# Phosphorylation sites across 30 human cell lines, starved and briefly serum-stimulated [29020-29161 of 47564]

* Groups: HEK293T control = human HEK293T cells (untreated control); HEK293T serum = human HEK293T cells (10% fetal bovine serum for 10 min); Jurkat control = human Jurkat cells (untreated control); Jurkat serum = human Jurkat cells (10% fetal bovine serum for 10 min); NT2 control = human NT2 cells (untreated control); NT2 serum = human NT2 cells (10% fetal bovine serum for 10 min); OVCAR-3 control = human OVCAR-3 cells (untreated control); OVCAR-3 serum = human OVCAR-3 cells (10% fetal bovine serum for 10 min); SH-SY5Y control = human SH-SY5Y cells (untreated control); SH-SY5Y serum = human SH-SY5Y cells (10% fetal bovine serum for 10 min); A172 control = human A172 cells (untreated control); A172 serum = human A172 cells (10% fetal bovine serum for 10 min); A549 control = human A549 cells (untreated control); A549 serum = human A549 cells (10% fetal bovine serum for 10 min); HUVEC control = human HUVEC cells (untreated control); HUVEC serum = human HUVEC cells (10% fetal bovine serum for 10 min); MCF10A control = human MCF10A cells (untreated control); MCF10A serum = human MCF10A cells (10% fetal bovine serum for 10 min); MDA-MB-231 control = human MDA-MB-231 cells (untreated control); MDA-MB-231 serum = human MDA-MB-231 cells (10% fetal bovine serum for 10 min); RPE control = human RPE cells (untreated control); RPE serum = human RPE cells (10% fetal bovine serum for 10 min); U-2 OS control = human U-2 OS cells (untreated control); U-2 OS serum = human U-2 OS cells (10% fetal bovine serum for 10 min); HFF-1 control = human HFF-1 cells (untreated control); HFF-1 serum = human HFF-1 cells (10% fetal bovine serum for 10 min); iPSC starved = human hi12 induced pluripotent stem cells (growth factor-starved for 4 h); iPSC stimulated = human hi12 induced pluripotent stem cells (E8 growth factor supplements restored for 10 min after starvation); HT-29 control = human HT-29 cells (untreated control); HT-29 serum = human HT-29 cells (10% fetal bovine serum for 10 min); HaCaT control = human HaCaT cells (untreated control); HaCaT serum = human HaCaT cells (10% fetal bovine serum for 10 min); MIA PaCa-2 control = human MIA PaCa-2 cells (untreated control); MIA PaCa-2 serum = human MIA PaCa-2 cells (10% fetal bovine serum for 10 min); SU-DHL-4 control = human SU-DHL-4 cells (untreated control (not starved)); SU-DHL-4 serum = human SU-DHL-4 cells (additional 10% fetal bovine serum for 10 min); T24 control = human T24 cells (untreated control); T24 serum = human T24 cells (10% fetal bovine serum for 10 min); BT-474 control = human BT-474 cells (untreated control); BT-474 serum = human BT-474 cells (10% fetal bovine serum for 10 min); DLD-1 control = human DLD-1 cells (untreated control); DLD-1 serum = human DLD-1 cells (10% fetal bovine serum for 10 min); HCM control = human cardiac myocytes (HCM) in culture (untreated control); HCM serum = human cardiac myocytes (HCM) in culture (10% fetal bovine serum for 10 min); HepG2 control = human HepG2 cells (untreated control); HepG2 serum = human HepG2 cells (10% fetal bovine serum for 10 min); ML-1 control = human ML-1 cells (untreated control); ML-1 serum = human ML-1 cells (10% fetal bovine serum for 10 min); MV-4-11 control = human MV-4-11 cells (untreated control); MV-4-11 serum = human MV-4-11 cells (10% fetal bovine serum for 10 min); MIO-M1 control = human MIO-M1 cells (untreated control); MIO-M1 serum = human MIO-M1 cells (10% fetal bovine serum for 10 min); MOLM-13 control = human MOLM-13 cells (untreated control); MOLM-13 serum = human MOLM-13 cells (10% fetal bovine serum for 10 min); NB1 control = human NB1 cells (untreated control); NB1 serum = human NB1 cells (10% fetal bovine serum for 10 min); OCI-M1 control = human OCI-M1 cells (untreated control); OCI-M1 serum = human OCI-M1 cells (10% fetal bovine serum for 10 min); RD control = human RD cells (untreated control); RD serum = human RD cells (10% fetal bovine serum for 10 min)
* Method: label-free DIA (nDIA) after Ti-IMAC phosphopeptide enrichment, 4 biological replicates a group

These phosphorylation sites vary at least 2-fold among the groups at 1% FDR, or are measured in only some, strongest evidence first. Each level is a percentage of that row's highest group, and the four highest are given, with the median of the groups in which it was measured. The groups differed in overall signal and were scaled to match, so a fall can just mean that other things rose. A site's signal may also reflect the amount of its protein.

| gene | residue | accession | name | levels |
| --- | --- | --- | --- | --- |
| ARHGEF5 | T645 | Q12774 | Rho guanine nucleotide exchange factor 5 | BT-474 serum (100), BT-474 control (94), OVCAR-3 control (51), OVCAR-3 serum (50), median of 10 (34) |
| NCOA5 | T460 | Q9HCD5 | Nuclear receptor coactivator 5 | SU-DHL-4 control (100), SH-SY5Y control (87), SU-DHL-4 serum (69), Jurkat control (60), median of 12 (51) |
| KIF20B | S1787 | Q96Q89 | Kinesin-like protein KIF20B | OCI-M1 serum (100), iPSC stimulated (94), OCI-M1 control (88), DLD-1 serum (66), median of 12 (20) |
| GSTO1 | S125 | P78417 | Glutathione S-transferase omega-1 | HFF-1 control (100), HCM control (94), HFF-1 serum (89), OCI-M1 serum (61), median of 44 (20) |
| GLI2 | S1194 | P10070 | Zinc finger protein GLI2 | U-2 OS control (100), NB1 control (87), iPSC stimulated (85), iPSC starved (77), median of 16 (40) |
| CDK7 | T170 | P50613 | Cyclin-dependent kinase 7 | MIA PaCa-2 serum (100), HaCaT control (97), MIA PaCa-2 control (95), T24 control (93), median of 60 (54) |
| AJM1 | S468 | C9J069 | Apical junction component 1 homolog | HT-29 serum (100), HT-29 control (97), A172 control (85), ML-1 control (61), median of 22 (26) |
| BICD1 | S570 | Q96G01 | Protein bicaudal D homolog 1 | SU-DHL-4 control (100), SU-DHL-4 serum (76), T24 control (47), OVCAR-3 control (35), median of 14 (25) |
| EIF3J | T109 | O75822 | Eukaryotic translation initiation factor 3 subunit J | HepG2 serum (100), HepG2 control (93), HaCaT control (91), HaCaT serum (86), median of 60 (51) |
| SYNM | S1241 | O15061 | Synemin | NB1 serum (100), ML-1 serum (49), MIO-M1 serum (20), HFF-1 serum (15), median of 10 (11) |
| HCN2 | S81 | Q9UL51 | Potassium/sodium hyperpolarization-activated cyclic nucleotide-gated channel 2 | NB1 serum (100), NB1 control (88), A549 control (59), A549 serum (45), median of 10 (13) |
| CENPC | S679 | Q03188 | Centromere protein C | MV-4-11 serum (100), MOLM-13 serum (96), MV-4-11 control (89), MOLM-13 control (72), median of 16 (25) |
| TARDBP | S92 | Q13148 | TAR DNA-binding protein 43 | OVCAR-3 control (100), HaCaT serum (74), HaCaT control (59), SH-SY5Y control (57), median of 22 (31) |
| NCOR1 | T1386 | O75376 | Nuclear receptor corepressor 1 | BT-474 control (100), SH-SY5Y control (67), MOLM-13 serum (59), NB1 control (58), median of 36 (14) |
| WNK3 | S1095 | Q9BYP7 | Serine/threonine-protein kinase WNK3 | iPSC starved (100), NT2 control (68), SH-SY5Y control (35), SH-SY5Y serum (27), median of 8 (18) |
| EYA1 | S314 | Q99502 | Protein phosphatase EYA1 | SH-SY5Y serum (100), MIO-M1 serum (78), OCI-M1 serum (69), SH-SY5Y control (67), median of 14 (40) |
| PCLO | S3652 | Q9Y6V0 | Protein piccolo | NB1 control (100), NB1 serum (81), SH-SY5Y control (46), SH-SY5Y serum (13), median of 6 (13) |
| POLE | S20 | Q07864 | DNA polymerase epsilon catalytic subunit A | U-2 OS serum (100), U-2 OS control (77), MV-4-11 serum (51), MV-4-11 control (49), median of 10 (26) |
| PPP1R13B | S478 | Q96KQ4 | Apoptosis-stimulating of p53 protein 1 | NB1 control (100), HaCaT control (55), MCF10A control (33), HaCaT serum (32), median of 16 (12) |
| RAI1 | T1075 | Q7Z5J4 | Retinoic acid-induced protein 1 | OVCAR-3 control (100), SH-SY5Y serum (48), SH-SY5Y control (46), MDA-MB-231 serum (39), median of 8 (26) |
| KDM6A | S864 | O15550 | Lysine-specific demethylase 6A | HEK293T serum (100), NT2 serum (59), HEK293T control (49), iPSC starved (44), median of 16 (25) |
| ITPR2 | S942 | Q14571 | Inositol 1,4,5-trisphosphate-gated calcium channel ITPR2 | HepG2 control (100), MCF10A control (81), HUVEC control (52), MCF10A serum (37), median of 12 (15) |
| DAPP1 | S276 | Q9UN19 | Dual adapter for phosphotyrosine and 3-phosphotyrosine and 3-phosphoinositide | OVCAR-3 control (100), SU-DHL-4 control (90), SU-DHL-4 serum (73), OVCAR-3 serum (63), median of 12 (36) |
| DOCK6 | S884 | Q96HP0 | Dedicator of cytokinesis protein 6 | BT-474 serum (100), MV-4-11 serum (97), MV-4-11 control (94), BT-474 control (79), median of 6 (79) |
| DCLK1 | S334 | O15075 | Serine/threonine-protein kinase DCLK1 | RD control (100), SH-SY5Y control (66), SH-SY5Y serum (57), U-2 OS serum (17), median of 8 (16) |
| OTUD7B | T614 | Q6GQQ9 | OTU domain-containing protein 7B | ML-1 control (100), ML-1 serum (92), NB1 serum (35), NB1 control (34), median of 10 (24) |
| TENM3 | S116 | Q9P273 | Teneurin-3 | A172 serum (100), U-2 OS serum (70), U-2 OS control (62), A172 control (61), median of 12 (14) |
| MMS19 | S1030 | Q96T76 | MMS19 nucleotide excision repair protein homolog | iPSC stimulated (100), OCI-M1 control (99), A549 control (87), iPSC starved (75), median of 30 (29) |
| DOCK4 | T1795 | Q8N1I0 | Dedicator of cytokinesis protein 4 | NB1 control (100), NB1 serum (38), HEK293T control (28), U-2 OS control (22), median of 12 (10) |
| PALLD | T751 | Q8WX93 | Palladin | RPE control (100), HFF-1 control (98), HUVEC control (96), MIO-M1 control (91), median of 8 (3) |
| ARCN1 | S493 | P48444 | Coatomer subunit delta | MDA-MB-231 serum (100), MDA-MB-231 control (100), HaCaT serum (91), HaCaT control (90), median of 60 (49) |
| PARD3B | S338 | Q8TEW8 | Partitioning defective 3 homolog B | HFF-1 control (100), OVCAR-3 control (79), OVCAR-3 serum (60), HFF-1 serum (47), median of 10 (18) |
| AMPD2 | S43 | Q01433 | AMP deaminase 2 | HCM serum (100), HFF-1 serum (42), MIO-M1 serum (33), ML-1 serum (29), median of 14 (7) |
| TCOF1 | T168 | Q13428 | Treacle protein | iPSC stimulated (100), iPSC starved (<1) |
| KDM3B | S320 | Q7LBC6 | Lysine-specific demethylase 3B | SH-SY5Y serum (100), U-2 OS serum (55), SH-SY5Y control (43), A172 control (40), median of 10 (25) |
| LCMT2 | S20 | O60294 | tRNA wybutosine-synthesizing protein 4 | SH-SY5Y control (100), SH-SY5Y serum (94), MIO-M1 control (46), MIO-M1 serum (44), median of 16 (19) |
| FLNA | S757 | P21333 | Filamin-A | MIO-M1 control (100), MV-4-11 serum (99), MIO-M1 serum (83), iPSC stimulated (81), median of 30 (31) |
| GAB2 | Y614 | Q9UQC2 | GRB2-associated-binding protein 2 | MV-4-11 control (100), MV-4-11 serum (87), SH-SY5Y control (5), MOLM-13 control (3), median of 6 (3) |
| NAV1 | S1154 | Q8NEY1 | Neuron navigator 1 | MIO-M1 serum (100), RPE serum (79), MIA PaCa-2 serum (41), HFF-1 serum (38), median of 16 (7) |
| PRMT3 | S3 | O60678 | Protein arginine N-methyltransferase 3 | NB1 serum (100), NB1 control (92), SH-SY5Y control (40), SH-SY5Y serum (39), median of 10 (13) |
| TGIF1 | T368 | Q15583 | Homeobox protein TGIF1 | iPSC stimulated (100), MIA PaCa-2 control (66), MIA PaCa-2 serum (59), A549 serum (54), median of 12 (31) |
| POM121 | T191 | Q96HA1 | Nuclear envelope pore membrane protein POM 121 | HEK293T serum (100), iPSC starved (98), iPSC stimulated (97), NT2 serum (64), median of 28 (11) |
| NDEL1 | S336 | Q9GZM8 | Nuclear distribution protein nudE-like 1 | OCI-M1 control (100), OCI-M1 serum (62), HT-29 serum (6), HT-29 control (<1) |
| RASA2 | S239 | Q15283 | Ras GTPase-activating protein 2 | SU-DHL-4 serum (100), SU-DHL-4 control (41), OVCAR-3 serum (29), OVCAR-3 control (6), median of 6 (6) |
| ANLN | S419 | Q9NQW6 | Anillin | RD control (100), RD serum (92), U-2 OS serum (60), U-2 OS control (55), median of 12 (40) |
| RAF1 | S244 | P04049 | RAF proto-oncogene serine/threonine-protein kinase | MDA-MB-231 control (100), RPE control (53), MDA-MB-231 serum (51), OCI-M1 control (47), median of 20 (26) |
| ADCY9 | S710 | O60503 | Adenylate cyclase type 9 | HFF-1 serum (100), HCM serum (71), A549 serum (47), HCM control (39), median of 24 (12) |
| MARVELD2 | S407 | Q8N4S9 | MARVEL domain-containing protein 2 | HaCaT serum (100), HaCaT control (30), OVCAR-3 control (22), OVCAR-3 serum (17), median of 12 (5) |
| AAGAB | S215 | Q6PD74 | Alpha- and gamma-adaptin-binding protein p34 | Jurkat control (100), Jurkat serum (90), HaCaT control (14), U-2 OS control (10), median of 6 (10) |
| XRN2 | S448 | Q9H0D6 | 5'-3' exoribonuclease 2 | T24 control (100), HaCaT control (76), HT-29 serum (73), T24 serum (72), median of 60 (41) |
| SLC41A3 | T49 | Q96GZ6 | Solute carrier family 41 member 3 | HepG2 serum (100), HepG2 control (51), NB1 control (49), HT-29 control (38), median of 14 (13) |
| PRR14L | S157 | Q5THK1 | Protein PRR14L | NT2 serum (100), NT2 control (98), SU-DHL-4 serum (62), SU-DHL-4 control (57), median of 18 (16) |
| MCTP2 | S77 | Q6DN12 | Multiple C2 and transmembrane domain-containing protein 2 | HT-29 serum (100), HT-29 control (98), HFF-1 control (32), HaCaT control (29), median of 8 (14) |
| EPHB3 | T971 | P54753 | Ephrin type-B receptor 3 | MIO-M1 control (100), MIO-M1 serum (68), HT-29 control (46), HT-29 serum (43), median of 10 (14) |
| PRR36 | S32 | Q9H6K5 | Proline-rich protein 36 | NB1 control (100), SH-SY5Y serum (58), NB1 serum (42), SH-SY5Y control (35), median of 16 (11) |
| DOK2 | S282 | O60496 | Docking protein 2 | MV-4-11 control (100), MV-4-11 serum (100), MOLM-13 serum (49), Jurkat control (47), median of 8 (44) |
| EIF4ENIF1 | T924 | Q9NRA8 | Eukaryotic translation initiation factor 4E transporter | iPSC starved (100), BT-474 serum (52), BT-474 control (38), OVCAR-3 control (31), median of 16 (17) |
| RPL10A | S64 | P62906 | Large ribosomal subunit protein uL1 | MOLM-13 control (100), MOLM-13 serum (100), MV-4-11 control (3), MV-4-11 serum (3), median of 6 (3) |
| PRC1 | T536 | O43663 | Protein regulator of cytokinesis 1 | HaCaT control (100), HaCaT serum (95), RD serum (42), SH-SY5Y serum (34), median of 8 (32) |
| SIPA1L3 | S1420 | O60292 | Signal-induced proliferation-associated 1-like protein 3 | A549 serum (100), RPE serum (82), OVCAR-3 control (77), OVCAR-3 serum (72), median of 12 (20) |
| AFDN | S595 | P55196 | Afadin | iPSC starved (100), HEK293T control (77), MCF10A serum (68), iPSC stimulated (67), median of 34 (15) |
| TRRAP | S2069 | Q9Y4A5 | Transformation/transcription domain-associated protein | HEK293T control (100), HEK293T serum (91), T24 control (2), T24 serum (1) |
| MARVELD3 | T123 | Q96A59 | MARVEL domain-containing protein 3 | DLD-1 control (100), HepG2 serum (96), HepG2 control (86), BT-474 control (80), median of 18 (39) |
| TMPO | S168 | P42166 | Lamina-associated polypeptide 2, isoform alpha | HaCaT control (100), HaCaT serum (98), DLD-1 serum (78), DLD-1 control (73), median of 56 (44) |
| EXOC2 | S432 | Q96KP1 | Exocyst complex component 2 | OVCAR-3 serum (100), RPE control (80), OVCAR-3 control (79), SH-SY5Y serum (79), median of 58 (36) |
| SEMA5B | S1142 | Q9P283 | Semaphorin-5B | OVCAR-3 control (100), OVCAR-3 serum (60), NT2 control (22), NT2 serum (22), median of 8 (10) |
| TNS1 | S983 | Q9HBL0 | Tensin-1 | HCM control (100), HCM serum (<1) |
| SH2D4A | S187 | Q9H788 | SH2 domain-containing protein 4A | A172 control (100), A172 serum (91), A549 control (53), MIO-M1 control (46), median of 16 (16) |
| ZNF622 | S143 | Q969S3 | Cytoplasmic 60S subunit biogenesis factor ZNF622 | SU-DHL-4 serum (100), SU-DHL-4 control (98), HaCaT serum (50), HaCaT control (43), median of 18 (11) |
| CKAP2L | T685 | Q8IYA6 | Cytoskeleton-associated protein 2-like | RD serum (100), DLD-1 control (96), RD control (79), T24 control (79), median of 28 (15) |
| PRAM1 | S334 | Q96QH2 | PML-RARA-regulated adapter molecule 1 | MOLM-13 control (100), MOLM-13 serum (85), MV-4-11 control (66), MV-4-11 serum (63), median of 6 (63) |
| ARHGAP25 | S471 | P42331 | Rho GTPase-activating protein 25 | Jurkat serum (100), Jurkat control (98), MOLM-13 serum (51), SU-DHL-4 serum (51), median of 8 (42) |
| ADD3 | T653 | Q9UEY8 | Gamma-adducin | HFF-1 control (100), RPE control (84), ML-1 control (70), HFF-1 serum (60), median of 12 (40) |
| SATB2 | S303 | Q9UPW6 | DNA-binding protein SATB2 | DLD-1 serum (100), OCI-M1 serum (73), OCI-M1 control (69), DLD-1 control (57), median of 10 (19) |
| YAP1 | T141 | P46937 | Transcriptional coactivator YAP1 | BT-474 serum (100), BT-474 control (65), HepG2 control (45), OVCAR-3 serum (9), median of 6 (9) |
| PKM | T409 | P14618 | Pyruvate kinase PKM | MDA-MB-231 serum (100), MCF10A serum (52), MCF10A control (48), MDA-MB-231 control (<1) |
| RPL23A | S43 | P62750 | Large ribosomal subunit protein uL23 | MCF10A control (100), HepG2 serum (93), A549 control (93), A549 serum (90), median of 60 (49) |
| ACBD5 | T263 | Q5T8D3 | Acyl-CoA-binding domain-containing protein 5 | U-2 OS serum (100), BT-474 control (32), OVCAR-3 serum (29), A172 serum (27), median of 16 (12) |
| FAF2 | Y79 | Q96CS3 | FAS-associated factor 2 | MV-4-11 control (100), MV-4-11 serum (82), MOLM-13 control (79), MOLM-13 serum (31), median of 10 (8) |
| KDM4B | S1051 | O94953 | Lysine-specific demethylase 4B | SU-DHL-4 serum (100), SU-DHL-4 control (84), MV-4-11 serum (44), MV-4-11 control (42), median of 6 (42) |
| BBC3 | T216 | Q96PG8 | Bcl-2-binding component 3, isoforms 3/4 | BT-474 serum (100), T24 serum (68), T24 control (26), BT-474 control (2) |
| RALGAPA1 | S503 | Q6GYQ0 | Ral GTPase-activating protein subunit alpha-1 | DLD-1 serum (100), HepG2 serum (61), HEK293T serum (51), DLD-1 control (48), median of 16 (22) |
| ADAM9 | T819 | Q13443 | Disintegrin and metalloproteinase domain-containing protein 9 | HCM serum (100), A172 serum (75), HCM control (42), MIO-M1 serum (40), median of 28 (13) |
| CEP41 | S344 | Q9BYV8 | Centrosomal protein of 41 kDa | RPE control (100), RPE serum (86), HFF-1 control (74), ML-1 serum (65), median of 14 (44) |
| SUCO | S1229 | Q9UBS9 | SUN domain-containing ossification factor | RPE control (100), NB1 control (89), NB1 serum (51), HepG2 control (42), median of 12 (25) |
| CRTC2 | Y188 | Q53ET0 | CREB-regulated transcription coactivator 2 | HFF-1 control (100), A172 control (71), HFF-1 serum (70), A172 serum (63), median of 6 (63) |
| CDC5L | T377 | Q99459 | Cell division cycle 5-like protein | iPSC stimulated (100), iPSC starved (97), MV-4-11 serum (87), MV-4-11 control (87), median of 60 (54) |
| ASXL2 | S842 | Q76L83 | Putative Polycomb group protein ASXL2 | SH-SY5Y control (100), SH-SY5Y serum (95), MCF10A serum (81), Jurkat control (70), median of 14 (31) |
| ATP13A3 | S1219 | Q9H7F0 | Polyamine-transporting ATPase 13A3 | MCF10A control (100), MCF10A serum (71), BT-474 control (58), BT-474 serum (38), median of 22 (15) |
| SAMSN1 | S125 | Q9NSI8 | SAM domain-containing protein SAMSN-1 | OCI-M1 serum (100), OCI-M1 control (82), MOLM-13 serum (70), MOLM-13 control (62), median of 8 (19) |
| CCDC144A | S115 | A2RUR9 | Coiled-coil domain-containing protein 144A | MDA-MB-231 serum (100), MOLM-13 control (70), MOLM-13 serum (65), MIA PaCa-2 control (21), median of 8 (16) |
| PDZD2 | S2037 | O15018 | PDZ domain-containing protein 2 | HaCaT control (100), T24 control (41), HaCaT serum (34), T24 serum (29), median of 20 (10) |
| SYNPO | S289 | Q8N3V7 | Synaptopodin | T24 control (100), HFF-1 serum (80), HFF-1 control (58), T24 serum (57), median of 16 (41) |
| CDK1 | S178 | P06493 | Cyclin-dependent kinase 1 | OCI-M1 control (100), OCI-M1 serum (87), SU-DHL-4 control (70), SU-DHL-4 serum (50), median of 10 (19) |
| PTPN13 | S1514 | Q12923 | Tyrosine-protein phosphatase non-receptor type 13 | ML-1 control (100), ML-1 serum (95), iPSC starved (67), iPSC stimulated (67), median of 16 (7) |
| HSPA9 | S378 | P38646 | Stress-70 protein, mitochondrial | HepG2 control (100), MCF10A control (86), HepG2 serum (86), MCF10A serum (68), median of 50 (23) |
| FAM83H | S813 | Q6ZRV2 | Protein FAM83H | HaCaT control (100), HaCaT serum (62), BT-474 control (38), BT-474 serum (38), median of 16 (13) |
| ZNF318 | S2166 | Q5VUA4 | Zinc finger protein 318 | HepG2 control (100), HepG2 serum (89), SU-DHL-4 control (83), SU-DHL-4 serum (76), median of 40 (22) |
| RPL7 | T121 | P18124 | Large ribosomal subunit protein uL30 | MOLM-13 serum (100), MOLM-13 control (88), SU-DHL-4 control (7), OCI-M1 serum (6), median of 8 (5) |
| NEDD9 | Y166 | Q14511 | Enhancer of filamentation 1 | HepG2 control (100), HepG2 serum (97), OVCAR-3 serum (44), OVCAR-3 control (30), median of 16 (19) |
| ZBTB38 | S801 | Q8NAP3 | Zinc finger and BTB domain-containing protein 38 | A549 serum (100), SU-DHL-4 control (62), SU-DHL-4 serum (47), T24 serum (43), median of 8 (40) |
| WIPI1 | S380 | Q5MNZ9 | WD repeat domain phosphoinositide-interacting protein 1 | HFF-1 control (100), HCM control (45), RPE control (32), ML-1 control (22), median of 8 (2) |
| TMEM131 | Y1489 | Q92545 | Transmembrane protein 131 | OCI-M1 control (100), OCI-M1 serum (98), MIO-M1 control (93), RPE control (74), median of 46 (31) |
| RIPOR1 | S330 | Q6ZS17 | Rho family-interacting cell polarization regulator 1 | T24 control (100), T24 serum (55), MIA PaCa-2 serum (52), MIA PaCa-2 control (36), median of 18 (7) |
| TLN1 | T1154 | Q9Y490 | Talin-1 | HepG2 control (100), MIA PaCa-2 serum (83), HepG2 serum (74), MIA PaCa-2 control (66), median of 8 (48) |
| WNK1 | S2145 | Q9H4A3 | Serine/threonine-protein kinase WNK1 | MDA-MB-231 control (100), RPE control (90), RD control (85), RD serum (77), median of 16 (41) |
| ST13 | S181 | P50502 | Hsc70-interacting protein | ML-1 control (100), OCI-M1 control (70), RD serum (69), MV-4-11 serum (60), median of 16 (42) |
| TRPM7 | S1255 | Q96QT4 | Transient receptor potential cation channel subfamily M member 7 | SU-DHL-4 serum (100), SU-DHL-4 control (88), HaCaT control (66), SH-SY5Y control (60), median of 26 (17) |
| ZNF451 | S838 | Q9Y4E5 | E3 SUMO-protein ligase ZNF451 | MV-4-11 control (100), MV-4-11 serum (83), T24 control (47), HaCaT serum (36), median of 12 (18) |
| AHNAK2 | S1671 | Q8IVF2 | Protein AHNAK2 | A172 serum (100), A172 control (82), MDA-MB-231 serum (3), MDA-MB-231 control (<1) |
| COIL | S489 | P38432 | Coilin | OVCAR-3 serum (100), OVCAR-3 control (86), OCI-M1 control (69), OCI-M1 serum (66), median of 22 (36) |
| RAPGEF2 | S1201 | Q9Y4G8 | Rap guanine nucleotide exchange factor 2 | ML-1 serum (100), U-2 OS serum (90), HUVEC control (88), RPE serum (75), median of 18 (16) |
| PTPN12 | T693 | Q05209 | Tyrosine-protein phosphatase non-receptor type 12 | OCI-M1 control (100), OCI-M1 serum (98), MDA-MB-231 serum (85), iPSC stimulated (77), median of 50 (26) |
| NHSL3 | S338 | Q9P206 | NHS-like protein 3 | OVCAR-3 control (100), OVCAR-3 serum (84), HT-29 control (2), HT-29 serum (<1) |
| EXOC8 | T142 | Q8IYI6 | Exocyst complex component 8 | T24 control (100), HaCaT control (80), HaCaT serum (72), DLD-1 control (30), median of 16 (20) |
| BLVRB | S42 | P30043 | Flavin reductase (NADPH) | OCI-M1 control (100), OCI-M1 serum (91), ML-1 control (24), ML-1 serum (15), median of 14 (12) |
| RBMX | S58 | P38159 | RNA-binding motif protein, X chromosome | SU-DHL-4 control (100), MIA PaCa-2 serum (99), SU-DHL-4 serum (96), OCI-M1 control (96), median of 60 (63) |
| TOPORS | S209 | Q9NS56 | E3 ubiquitin-protein ligase Topors | RPE serum (100), MDA-MB-231 serum (87), DLD-1 serum (77), A549 serum (65), median of 24 (32) |
| MYO1C | S347 | O00159 | Unconventional myosin-Ic | A172 control (100), A172 serum (59), ML-1 serum (29), ML-1 control (<1) |
| PALLD | T704 | Q8WX93 | Palladin | U-2 OS control (100), ML-1 control (90), U-2 OS serum (79), MIO-M1 control (79), median of 18 (32) |
| KYAT3 | Y80 | Q6YP21 | Kynurenine--oxoglutarate transaminase 3 | HUVEC control (100), OVCAR-3 control (61), MV-4-11 control (43), OCI-M1 control (41), median of 36 (10) |
| LYL1 | S260 | P12980 | Protein lyl-1 | OCI-M1 control (100), OCI-M1 serum (89), MV-4-11 serum (65), MV-4-11 control (61), median of 10 (25) |
| NMT1 | S73 | P30419 | Glycylpeptide N-tetradecanoyltransferase 1 | HaCaT control (100), MIA PaCa-2 control (85), HaCaT serum (85), MIA PaCa-2 serum (65), median of 20 (35) |
| SPAG5 | S249 | Q96R06 | Sperm-associated antigen 5 | OCI-M1 serum (100), OCI-M1 control (97), Jurkat serum (83), Jurkat control (72), median of 8 (67) |
| MYO6 | S604 | Q9UM54 | Unconventional myosin-VI | DLD-1 control (100), DLD-1 serum (70), BT-474 control (55), HT-29 control (38), median of 16 (15) |
| RRP15 | S258 | Q9Y3B9 | RRP15-like protein | iPSC stimulated (100), NT2 serum (49), iPSC starved (42), NT2 control (13), median of 6 (13) |
| PLEKHM3 | S192 | Q6ZWE6 | Pleckstrin homology domain-containing family M member 3 | NB1 serum (100), NB1 control (74), RD serum (31), HCM serum (31), median of 20 (13) |
| PECAM1 | Y690 | P16284 | Platelet endothelial cell adhesion molecule | HUVEC control (100), HUVEC serum (80), MOLM-13 control (3), MOLM-13 serum (2), median of 6 (2) |
| NUDCD1 | S8 | Q96RS6 | NudC domain-containing protein 1 | ML-1 serum (100), MIO-M1 serum (83), ML-1 control (77), MDA-MB-231 serum (63), median of 22 (36) |
| SYT11 | S70 | Q9BT88 | Synaptotagmin-11 | NB1 serum (100), NB1 control (92), SH-SY5Y serum (30), SH-SY5Y control (29), median of 10 (20) |
| PLEKHH1 | S359 | Q9ULM0 | Pleckstrin homology domain-containing family H member 1 | iPSC stimulated (100), iPSC starved (80), OVCAR-3 control (5), OVCAR-3 serum (4), median of 6 (4) |
| TRAFD1 | S491 | O14545 | TRAF-type zinc finger domain-containing protein 1 | HaCaT control (100), HT-29 control (85), HEK293T control (51), HaCaT serum (45), median of 12 (22) |
| HNRNPL | T487 | P14866 | Heterogeneous nuclear ribonucleoprotein L | SU-DHL-4 control (100), SU-DHL-4 serum (82), MOLM-13 serum (21), MOLM-13 control (19), median of 6 (19) |
| ZDBF2 | S886 | Q9HCK1 | DBF4-type zinc finger-containing protein 2 | NB1 serum (100), NB1 control (82), SH-SY5Y serum (37), SH-SY5Y control (36), median of 18 (15) |
| ISYNA1 | S473 | Q9NPH2 | Inositol-3-phosphate synthase 1 | OCI-M1 control (100), OCI-M1 serum (82), RD serum (39), RD control (32), median of 26 (14) |
| KPNA2 | S88 | P52292 | Importin subunit alpha-1 | Jurkat serum (100), Jurkat control (49), iPSC stimulated (46), iPSC starved (41), median of 12 (17) |
| RASGRP2 | S116 | Q7LDG7 | RAS guanyl-releasing protein 2 | MOLM-13 serum (100), MV-4-11 serum (76), MOLM-13 control (76), SU-DHL-4 control (68), median of 10 (40) |
| SRRM2 | T903 | Q9UQ35 | Serine/arginine repetitive matrix protein 2 | SU-DHL-4 serum (100), HEK293T control (99), SU-DHL-4 control (96), Jurkat control (86), median of 20 (27) |
| TJP3 | S368 | O95049 | Tight junction protein ZO-3 | BT-474 control (100), BT-474 serum (86), DLD-1 control (4), DLD-1 serum (3) |
| PSRC1 | S50 | Q6PGN9 | Proline/serine-rich coiled-coil protein 1 | iPSC stimulated (100), iPSC starved (82), RD serum (22), MIO-M1 serum (20), median of 24 (8) |
| LIMCH1 | S493 | Q9UPQ0 | LIM and calponin homology domains-containing protein 1 | T24 serum (100), MCF10A serum (65), HaCaT control (52), HaCaT serum (48), median of 20 (19) |
| OCLN | S25 | Q16625 | Occludin | DLD-1 serum (100), iPSC stimulated (72), DLD-1 control (70), iPSC starved (34), median of 10 (16) |